**Metabolite levels in Salmonella Typhimurium wild type, ridA and ridA rid2 rid7 mutants grown in minimal medium**

RidA belongs to the YjgF/YER057c/UK114 (Rid) family. It deaminates reactive enamine and imine intermediates such as 2-aminoacrylate, which PLP-dependent serine and threonine dehydratases release and which can inactivate other PLP enzymes. Wild-type Salmonella enterica serovar Typhimurium was compared with a ridA mutant and with a strain that also lacks the paralogs Rid2 and Rid7, each grown in M9 minimal medium at 37 °C. Cell pellets were extracted and analysed by GC-TOF mass spectrometry after methoximation and silylation.

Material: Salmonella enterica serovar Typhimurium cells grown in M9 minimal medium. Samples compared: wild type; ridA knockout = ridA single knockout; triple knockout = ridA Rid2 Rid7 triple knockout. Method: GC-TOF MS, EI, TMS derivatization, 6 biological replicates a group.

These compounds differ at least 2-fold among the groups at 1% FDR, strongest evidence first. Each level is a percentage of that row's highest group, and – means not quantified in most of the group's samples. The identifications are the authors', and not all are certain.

| compound | wild type | ridA knockout | triple knockout |
| --- | --- | --- | --- |
| Glucose | 100 | 3 | 46 |
| Cysteine | 13 | 32 | 100 |
| Hexose | 100 | 12 | 42 |
| 2-Hydroxyhexanoic acid | 22 | 100 | 74 |
| IMP | 29 | 59 | 100 |
| Mannose 6-phosphate | 100 | 19 | 73 |
| Glyceric acid | 34 | 70 | 100 |
| Phosphoenolpyruvic acid | 36 | 68 | 100 |
| Glycine | 37 | 41 | 100 |
| O-Acetylserine | 12 | 45 | 100 |
| Tryptophan | 35 | 83 | 100 |
| 2-Isopropylmalic acid | 35 | 100 | 72 |
| Hexose 6-phosphate | 100 | 37 | 79 |
| Glucose 6-phosphate | 100 | 38 | 73 |
| Citric acid | 100 | 41 | 40 |
| Fructose 6-phosphate | 100 | 40 | 72 |
| 2-Hydroxyglutaric acid | 25 | 100 | 78 |
| 2-Oxoglutaric acid | 33 | 42 | 100 |
| Serine | 41 | 73 | 100 |
| Methionine | 43 | 88 | 100 |
| Cysteinylglycine | 45 | 59 | 100 |

Hexose phosphates (glucose 6-phosphate, fructose 6-phosphate, mannose 6-phosphate) and citric acid are highest in wild type. Serine, O-acetylserine, cysteine, glycine, tryptophan and methionine peak in the triple mutant, close to the serine-derived 2-aminoacrylate that RidA clears. Pellets were only spun briefly before the medium was removed, so free glucose may partly reflect medium carried over with the cells.